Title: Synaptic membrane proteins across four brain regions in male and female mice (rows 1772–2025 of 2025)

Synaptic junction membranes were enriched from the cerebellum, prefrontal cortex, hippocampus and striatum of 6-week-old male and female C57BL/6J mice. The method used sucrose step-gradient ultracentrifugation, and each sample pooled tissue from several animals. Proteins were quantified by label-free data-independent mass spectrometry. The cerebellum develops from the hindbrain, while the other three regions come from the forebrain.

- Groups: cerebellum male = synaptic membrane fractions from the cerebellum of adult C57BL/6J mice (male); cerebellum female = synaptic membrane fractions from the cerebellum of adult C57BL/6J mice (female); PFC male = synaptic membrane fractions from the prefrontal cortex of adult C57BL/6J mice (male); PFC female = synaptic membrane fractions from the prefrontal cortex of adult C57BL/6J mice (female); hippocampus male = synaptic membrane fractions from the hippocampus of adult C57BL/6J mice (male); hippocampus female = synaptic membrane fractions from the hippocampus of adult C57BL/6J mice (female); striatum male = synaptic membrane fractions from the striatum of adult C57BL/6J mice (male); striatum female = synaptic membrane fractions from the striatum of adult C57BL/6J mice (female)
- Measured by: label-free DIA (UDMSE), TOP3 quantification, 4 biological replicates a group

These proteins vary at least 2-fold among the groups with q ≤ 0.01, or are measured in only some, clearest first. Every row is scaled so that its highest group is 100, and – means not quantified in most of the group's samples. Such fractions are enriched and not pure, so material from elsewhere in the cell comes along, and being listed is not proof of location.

gene,description,cerebellum male,cerebellum female,PFC male,PFC female,hippocampus male,hippocampus female,striatum male,striatum female
Srrm2,Serine/arginine repetitive matrix protein 2,86,100,64,52,51,54,49,43
Gps1,COP9 signalosome complex subunit 1,90,87,56,57,49,58,100,99
Psmb1,Proteasome subunit beta type-1,66,51,42,33,31,34,100,97
Gna11,Guanine nucleotide-binding protein subunit alpha-11,68,60,67,60,59,50,100,96
Eno3,Beta-enolase,88,100,90,65,24,–,77,65
Pik3c2a,Phosphatidylinositol 4-phosphate 3-kinase C2 domain-containing subunit alpha,36,–,100,92,–,–,66,56
Emb,Embigin,67,80,57,63,95,100,50,42
Sae1,SUMO-activating enzyme subunit 1,100,94,62,65,70,64,47,45
Cfl1,Cofilin-1,100,75,46,39,48,44,70,52
Sdhb,"Succinate dehydrogenase [ubiquinone] iron-sulfur subunit, mitochondrial",58,53,99,76,59,47,86,100
Bcas1,Breast carcinoma-amplified sequence 1 homolog,73,100,43,51,67,75,96,68
Ahcy,Adenosylhomocysteinase,100,93,59,55,64,82,47,53
Syt5,Synaptotagmin-5,47,50,86,86,58,56,100,96
Praf2,PRA1 family protein 2,100,98,51,56,77,79,48,41
Adcy6,Adenylate cyclase type 6,26,28,62,39,54,52,70,100
Padi2,Protein-arginine deiminase type-2,35,38,42,35,–,–,87,100
Ralgapa1,Ral GTPase-activating protein subunit alpha-1,83,100,48,59,41,52,56,51
Cmtr1,Cap-specific mRNA (nucleoside-2'-O-)-methyltransferase 1,53,47,52,51,100,87,64,66
Scfd1,Sec1 family domain-containing protein 1,57,71,52,40,57,100,69,61
Bcas3,BCAS3 microtubule associated cell migration factor,55,48,63,55,57,50,100,88
Adipor1,Adiponectin receptor protein 1,68,100,–,24,–,–,–,–
Atp5mj,"ATP synthase F(0) complex subunit j, mitochondrial",75,56,97,79,64,42,98,100
Rbm25,RNA-binding protein 25,61,79,72,75,59,50,100,100
Rims2,Regulating synaptic membrane exocytosis protein 2,100,68,60,47,59,49,73,75
Pck2,"Phosphoenolpyruvate carboxykinase [GTP], mitochondrial",47,40,100,63,53,39,83,76
Flad1,FAD synthase,–,–,44,40,–,–,100,96
Timm23,Mitochondrial import inner membrane translocase subunit Tim23,43,41,90,100,43,38,40,56
Mrpl46,Large ribosomal subunit protein mL46,57,52,99,100,43,38,74,63
Dock10,Dedicator of cytokinesis protein 10,48,48,81,100,68,68,70,69
Ptprn,Receptor-type tyrosine-protein phosphatase-like N,30,26,49,100,–,–,96,79
Pgp,Glycerol-3-phosphate phosphatase,100,83,64,44,58,50,–,–
Zfr,Zinc finger RNA-binding protein,69,93,45,39,–,54,90,100
Polq,DNA polymerase theta,34,33,100,64,57,43,93,96
Them4,Acyl-coenzyme A thioesterase THEM4,49,43,76,68,49,45,100,100
Mrpl12,Large ribosomal subunit protein bL12m,41,41,100,79,58,48,41,40
Dlg5,Disks large homolog 5,45,26,57,70,71,57,100,–
Ecsit,"Evolutionarily conserved signaling intermediate in Toll pathway, mitochondrial",40,55,100,93,64,57,63,77
Lamc1,Laminin subunit gamma-1,60,72,37,44,33,31,81,100
Hnrnpm,Heterogeneous nuclear ribonucleoprotein M,76,100,71,77,77,93,50,59
Pitrm1,"Presequence protease, mitochondrial",58,62,100,93,61,46,69,67
Pik3c3,Phosphatidylinositol 3-kinase catalytic subunit type 3,82,81,60,46,58,55,100,95
Nap1l1,Nucleosome assembly protein 1-like 1,69,65,80,100,78,71,47,48
Arhgef12,Rho guanine nucleotide exchange factor 12,92,100,43,55,72,65,60,56
Coa3,"Cytochrome c oxidase assembly factor 3 homolog, mitochondrial",38,39,78,90,–,–,83,100
Tmem143,Transmembrane protein 143,78,68,58,50,40,51,100,99
Cops7a,COP9 signalosome complex subunit 7a,100,98,53,61,64,58,42,48
Gak,Cyclin-G-associated kinase,100,95,59,51,90,89,63,42
Sclt1,Sodium channel and clathrin linker 1,45,47,82,67,76,66,100,98
Smdt1,"Essential MCU regulator, mitochondrial",51,46,100,72,44,35,86,98
Akap10,"A-kinase anchor protein 10, mitochondrial",100,98,44,72,47,53,64,94
Aplp2,Amyloid beta precursor like protein 2,98,100,71,67,75,87,44,43
Gapdhs,"Glyceraldehyde-3-phosphate dehydrogenase, testis-specific",100,99,83,59,83,97,32,43
Stim2,Stromal interaction molecule 2,42,51,40,58,90,100,53,50
Ralgapb,Ral GTPase-activating protein subunit beta,66,31,70,93,100,91,62,57
Fam162a,Protein FAM162A,51,63,83,85,51,38,94,100
Fam136a,Protein FAM136A,58,46,100,88,56,47,49,42
Ptms,Parathymosin,100,100,39,35,54,52,–,–
Tmx4,Thioredoxin-related transmembrane protein 4,70,72,87,96,91,100,41,41
Mrpl2,Large ribosomal subunit protein uL2m,–,44,89,100,38,39,76,64
Huwe1,E3 ubiquitin-protein ligase HUWE1,100,39,37,30,47,51,35,43
Coro1b,Coronin-1B,82,100,29,51,47,45,–,–
Rps26,Small ribosomal subunit protein eS26,56,69,87,87,93,100,38,41
Cpe,Carboxypeptidase E,40,36,66,60,100,90,91,81
Gnb4,Guanine nucleotide-binding protein subunit beta-4,85,71,70,79,53,47,89,100
Apoa1,Apolipoprotein A-I,93,100,73,53,41,38,–,–
Htt,Huntingtin,97,100,57,49,55,55,66,67
Mecr,"Enoyl-[acyl-carrier-protein] reductase, mitochondrial",50,55,83,65,43,70,100,92
Slc25a44,Solute carrier family 25 member 44,–,–,100,94,–,–,37,44
Neto1,Neuropilin and tolloid-like protein 1,–,–,78,81,83,100,44,35
Ech1,"Delta(3,5)-Delta(2,4)-dienoyl-CoA isomerase, mitochondrial",66,100,52,52,56,54,42,49
Atp6ap1,V-type proton ATPase subunit S1,44,45,53,47,47,57,100,91
Cisd3,"CDGSH iron-sulfur domain-containing protein 3, mitochondrial",45,55,70,66,64,100,61,64
Hnrnph1,Heterogeneous nuclear ribonucleoprotein H,81,100,54,47,49,61,26,34
Specc1l,Cytospin-A,46,40,27,30,26,70,100,89
Camk1d,Calcium/calmodulin-dependent protein kinase type 1D,55,44,70,49,97,100,70,59
Psmd13,26S proteasome non-ATPase regulatory subunit 13,83,36,41,56,63,–,100,95
Aars1,"Alanine--tRNA ligase, cytoplasmic",100,95,65,66,44,45,80,92
Heatr5b,HEAT repeat-containing protein 5B,57,66,53,58,31,44,100,55
Nit1,Deaminated glutathione amidase,35,72,68,50,–,–,99,100
Nudt3,Diphosphoinositol polyphosphate phosphohydrolase 1,81,63,52,47,59,59,100,97
Prrc2c,Protein PRRC2C,30,40,87,80,100,86,–,–
Sec31a,Protein transport protein Sec31A,76,73,53,50,49,47,100,89
Timm8b,Mitochondrial import inner membrane translocase subunit Tim8 B,59,69,100,99,63,51,35,47
Wdr20,WD repeat-containing protein 20,80,95,82,62,92,100,41,40
Prkaa2,5'-AMP-activated protein kinase catalytic subunit alpha-2,45,50,79,89,49,55,97,100
Rdh14,Retinol dehydrogenase 14,37,44,99,79,100,93,69,57
Sorbs1,Sorbin and SH3 domain-containing protein 1,47,54,69,71,96,100,61,62
Arvcf,Splicing regulator ARVCF,92,57,51,58,100,89,44,56
Gatad2b,Transcriptional repressor p66-beta,93,100,46,68,42,40,42,–
Fmr1,Fragile X messenger ribonucleoprotein 1,71,100,88,97,77,74,45,57
Mrpl39,Large ribosomal subunit protein mL39,43,63,100,87,37,55,83,77
Psma6,Proteasome subunit alpha type-6,100,90,68,60,36,38,43,44
Anxa7,Annexin A7,80,52,87,81,100,80,51,43
Kcnj3,G protein-activated inward rectifier potassium channel 1,52,49,89,98,73,100,47,–
Mtcl2,Microtubule cross-linking factor 2,63,50,75,76,100,66,86,99
Syngr3,Synaptogyrin-3,62,47,81,68,100,97,79,73
Pdcd11,Protein RRP5 homolog,61,100,61,69,53,44,42,38
Lrba,Lipopolysaccharide-responsive and beige-like anchor protein,100,75,55,37,28,43,83,65
Scrib,Protein scribble homolog,76,70,72,80,62,43,100,88
Psma1,Proteasome subunit alpha type-1,88,100,66,65,57,71,42,45
Atp6v1e2,V-type proton ATPase subunit E 2,54,47,99,86,71,58,100,84
Adss2,Adenylosuccinate synthetase isozyme 2,79,77,58,47,65,77,100,100
Pafah1b1,Platelet-activating factor acetylhydrolase IB subunit beta,76,92,45,57,68,67,100,100
Rps17,Small ribosomal subunit protein eS17,73,100,46,51,46,49,68,83
Atp5f1e,"ATP synthase F(1) complex subunit epsilon, mitochondrial",61,48,100,92,65,46,83,81
Suclg1,"Succinate--CoA ligase [ADP/GDP-forming] subunit alpha, mitochondrial",86,74,86,81,100,90,49,61
Scn8a,Sodium channel protein type 8 subunit alpha,49,53,59,53,99,100,64,72
Septin10,Septin-10,83,79,63,–,–,35,100,93
Hspe1,"10 kDa heat shock protein, mitochondrial",100,89,48,37,39,35,76,63
Hk3,Hexokinase-3,52,37,76,43,60,44,100,96
Pcbp3,Poly(rC)-binding protein 3,40,80,60,62,36,62,100,94
Dmxl1,DmX-like protein 1,54,55,84,96,84,100,47,48
Hdlbp,Vigilin,75,100,42,48,73,62,38,44
Myh9,Myosin-9,87,95,68,76,67,100,33,41
Acot11,Acyl-coenzyme A thioesterase 11,96,100,69,50,48,47,63,63
Tardbp,TAR DNA-binding protein 43,76,100,64,40,70,78,32,46
Nt5m,"5'(3')-deoxyribonucleotidase, mitochondrial",40,–,65,66,–,–,100,98
Tars1,"Threonine--tRNA ligase 1, cytoplasmic",45,44,39,42,–,–,97,100
Scn1b,Sodium channel regulatory subunit beta-1,75,69,47,62,100,97,58,61
Ssr1,Translocon-associated protein subunit alpha,45,45,88,100,79,69,54,42
Actn3,Alpha-actinin-3,100,62,83,84,79,83,38,38
Cspg4,Chondroitin sulfate proteoglycan 4,87,100,76,83,67,77,48,47
Arpc5l,Actin-related protein 2/3 complex subunit 5-like protein,87,83,41,34,38,45,100,86
H3c2,Histone H3.2,100,92,30,34,38,34,74,59
Ipo5,Importin-5,40,56,66,69,63,100,49,52
Nsdhl,"Sterol-4-alpha-carboxylate 3-dehydrogenase, decarboxylating",47,55,78,77,95,100,66,68
Xpnpep1,Xaa-Pro aminopeptidase 1,81,60,52,48,49,52,100,90
Ppp2r5b,Serine/threonine-protein phosphatase 2A 56 kDa regulatory subunit beta isoform,100,100,67,56,71,86,56,46
Myo9a,Unconventional myosin-IXa,71,100,39,65,50,56,60,72
Ndufb2,"NADH dehydrogenase [ubiquinone] 1 beta subcomplex subunit 2, mitochondrial",52,38,68,58,76,58,86,100
Fn3k,Fructosamine-3-kinase,41,40,63,38,–,–,100,98
Vps33a,Vacuolar protein sorting-associated protein 33A,66,61,49,41,62,84,100,98
Ethe1,"Persulfide dioxygenase ETHE1, mitochondrial",92,100,61,46,55,48,–,–
Rps7,Small ribosomal subunit protein eS7,86,100,80,80,85,71,45,51
Stab2,Stabilin-2,–,–,100,75,40,–,47,41
Smc3,Structural maintenance of chromosomes protein 3,77,100,36,52,76,66,35,36
Mapre3,Microtubule-associated protein RP/EB family member 3,77,100,50,50,47,60,53,47
Kif16b,Kinesin-like protein KIF16B,76,100,32,31,–,–,–,–
Mpc2,Mitochondrial pyruvate carrier 2,90,100,55,40,45,35,79,87
Mvb12b,Multivesicular body subunit 12B,49,56,46,43,94,100,45,46
Pdpk1,3-phosphoinositide-dependent protein kinase 1,50,55,73,73,72,98,100,94
Akt3,RAC-gamma serine/threonine-protein kinase,100,80,54,67,83,74,47,55
Ep400,E1A-binding protein p400,86,69,91,61,100,70,59,32
Mars2,"Methionine--tRNA ligase, mitochondrial",55,57,100,89,41,–,96,91
Mark3,MAP/microtubule affinity-regulating kinase 3,49,57,69,78,62,72,100,82
Hba,Hemoglobin subunit alpha,93,95,47,50,47,44,96,100
Dnajc30,"DnaJ homolog subfamily C member 30, mitochondrial",37,–,51,48,–,70,92,100
Grik2,"Glutamate receptor ionotropic, kainate 2",51,55,56,45,86,94,100,98
Pfn2,Profilin-2,100,77,36,43,52,60,83,72
Plcb2,"1-phosphatidylinositol 4,5-bisphosphate phosphodiesterase beta-2",–,–,65,40,–,–,100,92
Farsa,Phenylalanine--tRNA ligase alpha subunit,72,100,60,72,45,69,67,79
Ptpmt1,Phosphatidylglycerophosphatase and protein-tyrosine phosphatase 1,61,62,68,100,59,57,42,41
Abtb3,Ankyrin repeat- and BTB/POZ domain-containing protein 3,55,55,61,37,53,39,100,94
Tmx3,Protein disulfide-isomerase TMX3,96,92,100,89,84,65,48,49
Armcx3,Armadillo repeat-containing X-linked protein 3,48,54,87,100,63,58,79,89
Preb,Guanine nucleotide-exchange factor SEC12,83,85,99,95,100,98,45,42
Smarca4,SWI/SNF-related matrix-associated actin-dependent regulator of chromatin subfamily A member 4,75,100,58,68,36,46,–,–
Rp1l1,Retinitis pigmentosa 1-like 1 protein,74,100,36,41,37,29,–,–
Serac1,Protein SERAC1,36,–,100,76,–,–,92,100
Pld3,5'-3' exonuclease PLD3,37,72,95,100,81,84,94,97
Prdx4,Peroxiredoxin-4,81,100,87,87,73,73,49,52
Csrp1,Cysteine and glycine-rich protein 1,88,100,49,57,84,71,74,63
Spred2,"Sprouty-related, EVH1 domain-containing protein 2",93,100,90,94,62,73,47,46
Denr,Density-regulated protein,93,100,84,93,41,37,63,75
Cadps,Calcium-dependent secretion activator 1,66,68,44,52,69,68,100,100
Tmem132a,Transmembrane protein 132A,41,43,84,100,–,–,–,–
Mtnd5,NADH-ubiquinone oxidoreductase chain 5,40,33,39,40,44,67,91,100
Abca7,ATP-binding cassette sub-family A member 7,97,98,76,100,97,77,48,53
Abhd16a,Phosphatidylserine lipase ABHD16A,100,95,62,52,49,45,54,59
Arfgap2,ADP-ribosylation factor GTPase-activating protein 2,61,62,57,55,100,88,48,47
Agpat4,1-acyl-sn-glycerol-3-phosphate acyltransferase delta,43,36,100,35,53,47,48,48
Olfm3,Noelin-3,100,90,73,75,67,69,58,41
Rps25,Small ribosomal subunit protein eS25,80,100,71,91,65,74,39,53
Chp1,Calcineurin B homologous protein 1,88,68,88,100,82,78,62,47
Atat1,Alpha-tubulin N-acetyltransferase 1,–,–,93,71,38,–,100,90
Timm17b,Mitochondrial import inner membrane translocase subunit Tim17-B,42,51,99,100,51,40,72,63
Mrps21,Small ribosomal subunit protein bS21m,52,51,100,68,50,40,41,41
Gmps,GMP synthase [glutamine-hydrolyzing],100,95,53,53,48,63,72,70
Ncln,BOS complex subunit NCLN,45,63,75,100,67,87,55,59
Prpf8,Pre-mRNA-processing-splicing factor 8,80,100,82,49,37,86,42,47
Peak1,Inactive tyrosine-protein kinase PEAK1,44,49,100,96,56,55,85,98
Uaca,Uveal autoantigen with coiled-coil domains and ankyrin repeats,43,40,66,49,81,93,100,93
Dnajb4,DnaJ homolog subfamily B member 4,79,84,76,66,49,77,100,97
Arhgap23,Rho GTPase-activating protein 23,96,100,53,59,45,40,51,54
Ssr4,Translocon-associated protein subunit delta,63,64,83,100,45,50,63,68
Kalrn,Kalirin,95,100,43,43,51,53,53,42
Gng12,Guanine nucleotide-binding protein G(I)/G(S)/G(O) subunit gamma-12,78,67,78,50,95,100,80,79
Slc25a14,Brain mitochondrial carrier protein 1,78,88,89,100,71,48,36,66
Ptprg,Receptor-type tyrosine-protein phosphatase gamma,56,47,61,57,100,87,71,65
Fxr1,RNA-binding protein FXR1,77,100,71,37,63,57,57,54
Apc2,Adenomatous polyposis coli protein 2,39,47,70,53,100,91,64,50
Armc1,Armadillo repeat-containing protein 1,59,47,76,64,56,46,100,90
Cfap36,Cilia- and flagella-associated protein 36,73,63,100,60,44,–,77,68
Lpgat1,Acyl-CoA:lysophosphatidylglycerol acyltransferase 1,59,65,75,47,81,70,95,100
Map7d1,MAP7 domain-containing protein 1,83,100,75,73,71,65,58,42
Cisd1,CDGSH iron-sulfur domain-containing protein 1,64,50,72,82,56,53,86,100
Scn3a,Sodium channel protein type 3 subunit alpha,85,47,60,57,80,97,92,100
Gng10,Guanine nucleotide-binding protein G(I)/G(S)/G(O) subunit gamma-10,54,38,–,–,44,–,100,90
Rab9b,Ras-related protein Rab-9B,–,–,44,42,–,–,100,81
Surf4,Surfeit locus protein 4,49,66,57,69,80,100,70,73
Arrb1,Beta-arrestin-1,96,100,68,53,38,40,63,65
Ndufb3,NADH dehydrogenase [ubiquinone] 1 beta subcomplex subunit 3,55,62,82,75,40,41,86,100
Vps29,Vacuolar protein sorting-associated protein 29,79,100,52,79,40,42,77,63
Gpc4,Glypican-4,66,63,61,89,93,100,43,55
Cnr1,Cannabinoid receptor 1,58,51,48,74,93,100,48,54
Prpf6,Pre-mRNA-processing factor 6,81,100,65,55,38,39,60,69
Mtrex,Exosome RNA helicase MTR4,86,100,58,82,–,–,48,44
Bub3,Mitotic checkpoint protein BUB3,89,100,48,50,56,42,61,67
Nop56,Nucleolar protein 56,82,100,52,59,51,65,49,47
Cacng2,Voltage-dependent calcium channel gamma-2 subunit,100,93,74,84,56,45,59,57
Gatb,"Glutamyl-tRNA(Gln) amidotransferase subunit B, mitochondrial",–,–,45,46,–,–,95,100
Hbs1l,HBS1-like protein,74,100,40,53,53,57,–,–
Lrrc40,Leucine-rich repeat-containing protein 40,73,100,47,–,39,59,77,77
Myh7b,Myosin-7B,43,46,50,49,54,63,89,100
Ppp2cb,Serine/threonine-protein phosphatase 2A catalytic subunit beta isoform,49,–,56,81,61,58,100,84
Bclaf1,Bcl-2-associated transcription factor 1,58,100,–,48,–,–,–,–
Ndufb7,NADH dehydrogenase [ubiquinone] 1 beta subcomplex subunit 7,43,41,61,51,59,65,60,100
Fabp7,"Fatty acid-binding protein, brain",74,48,67,55,92,71,100,92
Ocrl,Inositol polyphosphate 5-phosphatase OCRL,100,83,81,65,69,60,68,49
Unc80,Protein unc-80 homolog,65,–,–,–,100,45,–,–
Fmnl1,Formin-like protein 1,92,100,69,75,82,91,71,45
Rack1,Small ribosomal subunit protein RACK1,86,100,63,89,47,49,70,70
Pdxk,Pyridoxal kinase,100,95,55,48,86,62,79,71
Abhd10,"Palmitoyl-protein thioesterase ABHD10, mitochondrial",46,49,100,73,73,56,86,64
Nisch,Nischarin,45,60,84,65,100,87,100,71
Syncrip,Heterogeneous nuclear ribonucleoprotein Q,73,100,55,57,62,65,47,61
Ndufaf6,"NADH dehydrogenase (ubiquinone) complex I, assembly factor 6",–,–,–,42,–,–,95,100
Atp6v1f,V-type proton ATPase subunit F,62,42,67,95,92,100,98,94
Agps,"Alkyldihydroxyacetonephosphate synthase, peroxisomal",51,42,57,64,54,100,51,63
Gtf3c1,General transcription factor 3C polypeptide 1,53,42,66,54,–,–,100,90
Ephx1,Epoxide hydrolase 1,63,60,61,47,78,100,72,72
Cfap58,Cilia- and flagella-associated protein 58,100,98,59,61,44,45,54,56
Rpl37a,Large ribosomal subunit protein eL43,49,53,76,65,100,77,80,88
Sema4a,Semaphorin-4A,53,49,95,100,64,76,63,75
Clta,Clathrin light chain A,100,73,47,49,85,44,–,–
Tbc1d15,TBC1 domain family member 15,71,62,100,69,48,52,79,77
Rac3,Ras-related C3 botulinum toxin substrate 3,–,–,–,100,–,–,52,45
Mrps31,Small ribosomal subunit protein mS31,49,61,98,100,58,60,60,81
Cdc37,Hsp90 co-chaperone Cdc37,72,100,84,49,72,66,68,57
Rpl23a,Large ribosomal subunit protein uL23,48,59,100,98,51,66,74,91
Dhx15,ATP-dependent RNA helicase DHX15,89,100,57,48,–,–,75,72
Vps51,Vacuolar protein sorting-associated protein 51 homolog,72,74,54,62,67,100,49,48
Tubb4b,Tubulin beta-4B chain,68,67,60,51,100,94,–,–
Spr,Sepiapterin reductase,100,97,60,50,55,64,–,–
Snrpe,Small nuclear ribonucleoprotein E,85,98,49,52,–,–,77,100
Pycr1,"Pyrroline-5-carboxylate reductase 1, mitochondrial",49,56,82,100,73,–,78,88
Epha5,Ephrin type-A receptor 5,–,–,73,–,–,–,100,77
Acta2,"Actin, aortic smooth muscle",81,58,100,96,–,–,–,–
Pcp2,Purkinje cell protein 2,100,69,–,–,–,–,–,–
Ehd4,EH domain-containing protein 4,–,–,75,–,–,–,69,100
H3-3a,Histone H3.3,–,–,–,–,100,95,–,–
Gabra6,Gamma-aminobutyric acid receptor subunit alpha-6,100,87,–,–,–,–,–,–
Tbc1d24,TBC1 domain family member 24,–,–,93,100,–,–,88,84
Cbln1,Cerebellin-1,96,100,–,–,–,–,–,–